Positive-mode metabolite levels in brain, heart and liver of female NSG mice over six hours after a Fasnall injection

Brain, heart and liver were taken from female NSG mice at time points from 15 minutes to 6 hours after one 10 mg/kg intraperitoneal dose of Fasnall, and from untreated controls. NSG mice are immunodeficient and are widely used to host human tumour xenografts. Fasnall was introduced as a fatty acid synthase inhibitor, but this study shows that it acts mainly by inhibiting respiratory Complex I. Polar metabolites, including acylcarnitines and acyl-CoAs, were measured by targeted LC-MS in positive ion mode.

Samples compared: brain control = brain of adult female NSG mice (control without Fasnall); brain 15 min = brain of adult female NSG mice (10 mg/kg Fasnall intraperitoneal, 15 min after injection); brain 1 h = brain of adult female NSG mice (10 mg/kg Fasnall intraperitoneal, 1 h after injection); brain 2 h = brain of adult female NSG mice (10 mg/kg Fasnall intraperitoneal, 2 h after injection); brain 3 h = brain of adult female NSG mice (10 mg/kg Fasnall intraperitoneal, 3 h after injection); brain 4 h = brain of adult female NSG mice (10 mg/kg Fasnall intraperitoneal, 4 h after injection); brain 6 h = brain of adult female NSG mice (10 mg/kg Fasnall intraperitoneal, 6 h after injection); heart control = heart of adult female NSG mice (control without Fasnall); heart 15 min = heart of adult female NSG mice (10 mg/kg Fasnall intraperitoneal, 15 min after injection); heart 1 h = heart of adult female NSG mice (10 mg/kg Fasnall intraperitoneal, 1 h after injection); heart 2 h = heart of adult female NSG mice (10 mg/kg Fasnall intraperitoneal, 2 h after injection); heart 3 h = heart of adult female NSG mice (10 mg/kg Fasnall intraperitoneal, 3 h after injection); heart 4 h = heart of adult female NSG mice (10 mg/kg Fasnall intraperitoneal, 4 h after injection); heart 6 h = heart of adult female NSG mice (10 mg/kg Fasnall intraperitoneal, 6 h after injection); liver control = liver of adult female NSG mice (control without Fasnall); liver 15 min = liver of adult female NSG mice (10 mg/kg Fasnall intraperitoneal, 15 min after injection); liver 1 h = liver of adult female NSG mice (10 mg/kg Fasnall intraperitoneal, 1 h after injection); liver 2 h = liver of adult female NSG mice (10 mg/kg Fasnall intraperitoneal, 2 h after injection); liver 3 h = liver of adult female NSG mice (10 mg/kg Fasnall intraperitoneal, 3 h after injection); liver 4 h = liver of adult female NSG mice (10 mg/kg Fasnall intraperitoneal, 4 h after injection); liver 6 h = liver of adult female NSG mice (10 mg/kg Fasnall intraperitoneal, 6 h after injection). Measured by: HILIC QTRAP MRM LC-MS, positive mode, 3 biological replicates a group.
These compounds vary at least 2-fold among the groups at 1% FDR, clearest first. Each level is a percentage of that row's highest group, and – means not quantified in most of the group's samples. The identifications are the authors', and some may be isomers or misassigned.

Name,brain control,brain 15 min,brain 1 h,brain 2 h,brain 3 h,brain 4 h,brain 6 h,heart control,heart 15 min,heart 1 h,heart 2 h,heart 3 h,heart 4 h,heart 6 h,liver control,liver 15 min,liver 1 h,liver 2 h,liver 3 h,liver 4 h,liver 6 h
GABA,96,100,90,86,82,86,81,<1,<1,<1,<1,<1,<1,<1,2,2,2,2,1,1,2
"N,N-Dimethylglycine",<1,<1,<1,<1,<1,<1,<1,5,7,6,7,6,6,6,70,54,100,78,81,85,90
Carnosine,63,100,73,57,54,67,43,16,7,7,7,6,8,5,1,2,1,<1,<1,<1,<1
beta-Alanine,10,7,7,8,7,6,8,4,2,2,1,1,1,1,82,100,56,66,59,51,56
Ornithine,3,2,2,2,3,2,2,12,12,8,11,10,13,8,66,100,66,85,68,66,43
Cytidine,83,84,85,82,100,92,86,92,65,63,74,67,70,59,3,2,3,2,2,3,3
CAR 3:0;DC,4,4,4,5,4,4,3,96,81,90,80,91,100,71,22,14,16,16,15,17,17
CAR 12:0,57,52,57,51,57,67,47,40,31,80,73,59,100,75,2,4,6,6,5,6,5
CAR 14:1,30,29,28,25,25,35,25,35,20,73,90,61,100,74,1,3,5,5,5,5,4
CAR 14:0,94,79,93,83,85,100,71,34,24,63,65,45,59,64,2,4,6,6,5,5,5
N6-Methyllysine,92,66,78,90,83,100,83,4,5,6,6,5,6,4,9,10,11,12,9,10,10
Adenine,55,43,46,52,50,45,40,77,82,95,98,100,94,83,5,7,8,9,9,8,10
5-Aminovaleric acid,2,2,2,3,4,2,3,6,7,5,5,6,6,6,96,100,57,45,47,60,71
Valerylcarnitine,5,4,4,6,4,4,4,20,13,14,19,12,11,13,28,45,75,100,41,43,54
Citrulline,6,8,6,7,8,7,7,71,100,89,85,85,81,74,16,19,17,23,24,23,25
Kynurenine,4,7,6,9,7,6,5,11,16,12,20,11,12,14,98,72,58,100,50,31,40
Betaine,9,7,7,7,8,8,7,47,41,34,32,38,38,36,100,96,100,91,89,95,95
Glucosamine,6,4,5,2,4,4,4,5,6,5,5,5,5,5,75,55,49,100,61,85,79
Pantothenic acid,35,82,63,69,66,63,61,40,94,86,90,97,100,68,12,14,10,11,9,8,8
Trimethylamine N-oxide,5,13,6,6,4,4,3,30,81,57,55,30,47,31,6,100,63,95,20,49,29
N-alpha-Acetyllysine,23,18,24,33,16,33,21,7,5,6,7,6,6,7,100,96,94,84,78,87,82
CAR 15:0,8,8,8,9,9,10,9,36,32,56,70,73,100,53,3,6,6,7,5,6,7
Malonyl-CoA,<1,3,1,2,<1,2,<1,13,85,15,21,100,52,86,3,3,7,6,9,9,3
CAR 12:1,11,13,13,14,13,14,16,43,31,81,99,67,100,73,4,8,10,12,10,11,12
CAR 13:0,18,14,17,20,18,20,16,57,59,67,68,84,100,55,4,9,10,12,10,12,12
trans-4-Hydroxyproline,15,11,10,9,11,10,9,46,35,27,22,29,30,23,100,76,44,66,51,53,44
Octanoyl-CoA,2,2,2,2,1,4,3,24,37,47,35,100,61,46,36,27,58,38,35,71,37
Pyroglutamic acid,54,49,41,41,43,41,36,26,25,16,15,16,17,15,100,63,46,67,72,86,88
Guanosine,100,84,80,80,78,67,73,44,46,56,58,56,63,47,18,22,25,24,24,25,29
N-Acetylmethionine,36,28,29,33,46,37,30,13,24,14,14,17,14,12,92,90,93,62,90,100,79
Guanine,100,90,80,77,82,66,69,44,48,57,58,64,62,49,18,23,26,25,25,26,31
Glutathione,31,28,29,25,26,29,24,8,9,15,7,3,3,<1,96,89,100,93,84,92,83
Glycine,33,27,27,30,28,29,29,25,25,18,22,22,24,22,100,95,71,76,87,85,80
CAR 16:1,60,55,53,52,54,68,51,38,18,71,88,49,57,100,5,13,17,17,15,15,13
Creatine,83,81,80,83,89,86,83,98,90,100,99,93,94,86,27,28,24,27,18,17,17
Adenosylcobalamin,11,10,10,8,15,13,12,22,30,27,32,27,28,17,50,54,74,100,72,70,86
CAR 8:0,8,7,8,9,10,9,10,46,25,95,100,55,93,75,6,10,15,14,10,19,14
Thymidine,71,74,86,69,60,47,68,73,84,100,65,80,71,75,18,10,19,10,6,5,21
CAR 17:1,16,14,15,17,14,17,14,65,53,65,77,78,100,68,8,21,21,25,18,20,19
Ethanolamine,100,85,74,74,94,77,71,35,37,31,32,29,28,24,54,41,24,23,16,13,21
CAR 17:0,12,11,10,13,11,12,14,52,38,82,100,82,99,83,8,17,21,20,17,17,21
CAR 20:1,11,9,9,10,10,10,10,73,13,41,100,56,49,85,17,18,23,25,18,18,24
CAR 18:0,18,13,15,19,16,17,17,65,34,82,100,68,70,74,12,15,19,26,15,14,21
CAR 6:0,9,9,8,12,12,12,11,45,17,61,73,36,48,68,21,53,100,80,45,65,52
Deoxycytidine,42,54,50,45,49,43,67,83,74,100,86,75,87,84,22,7,15,11,7,7,22
N6-Acetyllysine,25,22,23,24,25,26,25,26,32,29,31,27,25,26,58,100,77,71,56,57,64
Leucine,27,27,22,26,26,23,21,44,49,37,38,36,39,32,100,74,68,76,69,71,64
Valine,29,30,29,28,27,27,24,42,54,42,44,38,38,34,100,84,89,88,82,83,66
CAR 11:0,22,16,19,21,18,24,18,76,75,80,75,80,92,82,11,38,64,83,53,100,80
Serine,87,85,88,82,100,92,88,36,39,32,37,37,47,33,34,28,19,20,18,21,19
Carnitine,40,35,33,33,33,32,31,94,100,88,94,90,99,82,57,70,72,75,67,69,64
Kynurenic acid,24,22,17,26,25,20,31,20,19,16,28,14,13,19,100,43,58,100,47,44,64
Formyl-CoA,34,66,39,50,43,49,37,94,82,100,76,85,74,51,6,9,15,9,11,11,13
Acetylcarnitine,20,15,18,22,23,23,23,51,48,65,100,69,74,91,14,30,46,60,36,45,51
Imidazoleacetic acid,22,21,18,18,17,17,16,42,29,22,36,35,36,28,100,53,43,60,47,49,38
Asymmetric dimethylarginine,30,34,30,31,30,30,30,81,98,100,92,80,84,67,95,96,66,87,73,75,76
CAR 16:0,85,80,78,87,84,100,75,49,20,62,60,29,44,85,12,18,23,27,17,21,23
Isoleucine,36,35,30,32,30,27,26,60,77,56,55,46,43,40,100,75,88,88,73,67,58
Histidine,4,4,4,4,5,4,4,11,20,18,15,12,9,9,100,74,59,58,81,86,66
Methylcobalamin,95,44,52,67,51,58,46,12,14,14,7,13,16,14,48,37,67,54,55,88,100
Proline,40,43,36,43,40,39,34,52,54,37,49,40,46,37,100,94,86,94,88,83,65
NADH,66,100,72,71,25,28,54,14,23,2,3,10,6,7,15,10,21,29,21,20,12
Tyrosine,43,42,39,31,34,31,34,48,50,31,37,26,27,28,100,83,70,60,62,65,56
Pipecolic acid,37,35,38,38,34,36,32,59,85,89,77,71,79,58,79,100,100,83,81,74,84
Myristoyl-CoA,6,16,7,10,9,6,7,21,59,27,39,100,51,75,19,25,40,32,32,32,10
Butyrylcarnitine,15,17,13,16,17,17,17,46,14,53,75,23,47,76,54,72,100,98,39,54,56
CAR 9:0,23,8,19,25,35,24,37,28,21,23,27,27,31,26,24,65,100,78,56,64,60
Inosine,56,41,44,40,47,38,44,100,93,83,82,82,73,72,43,40,40,46,44,42,46
Deoxyguanosine,29,47,39,34,34,28,100,44,25,43,45,40,28,36,10,3,17,10,5,5,31
Tryptophan,40,49,47,45,45,34,37,52,52,61,62,36,45,21,86,85,100,96,86,71,66
NAD+,18,44,32,37,34,29,28,87,99,86,89,100,96,82,30,30,41,39,60,44,43
CAR 18:1,72,57,64,71,66,78,65,43,18,58,74,34,51,100,16,38,41,55,34,45,39
Glutamine,82,75,80,73,84,84,68,94,95,94,84,87,100,84,63,43,42,57,66,69,70
Hypoxanthine,73,53,55,49,54,45,45,88,100,85,87,79,71,67,57,70,58,54,57,54,56
CAR 1:0,30,58,55,49,49,43,37,62,57,68,69,41,53,31,93,100,98,94,81,86,70
Pyridoxine,100,74,49,29,41,23,30,29,31,17,20,20,25,29,28,53,22,48,31,26,34
Threonine,44,48,45,45,44,44,42,66,88,70,64,67,63,53,100,82,80,74,59,59,53
Cyanocobalamin,17,15,20,12,19,17,25,47,45,40,41,46,37,63,26,75,88,100,51,52,57
CAR 2:0,50,44,44,52,53,53,51,83,84,100,67,94,94,90,41,62,79,84,62,69,73
Picolinic acid or Nicotinic acid,77,39,63,51,80,80,56,40,42,46,48,44,47,40,91,85,86,94,86,100,93
Nicotinamide,68,31,60,68,44,45,62,39,30,36,40,44,43,31,64,76,68,70,81,100,73
Picolinic acid,100,37,59,67,78,60,51,43,37,38,44,46,47,41,67,68,60,74,76,80,81
4-Aminobenzoic acid,100,62,64,57,62,50,52,86,96,77,70,68,57,59,64,78,59,61,60,55,60
"N,N,N-Trimethyllysine",78,81,71,85,92,89,73,100,75,80,84,79,78,72,61,70,53,73,60,50,48

GABA, carnosine and N6-methyllysine are concentrated in brain. Heart carries most of the malonylcarnitine, citrulline and the odd-chain acylcarnitines CAR 13:0, CAR 15:0 and CAR 17:1. Betaine, N,N-dimethylglycine, ornithine, beta-alanine and glucosamine are highest in liver. In heart, malonyl-CoA, octanoyl-CoA and several acylcarnitines are low in controls compared with most Fasnall-treated time points, but they vary widely from one time point to the next.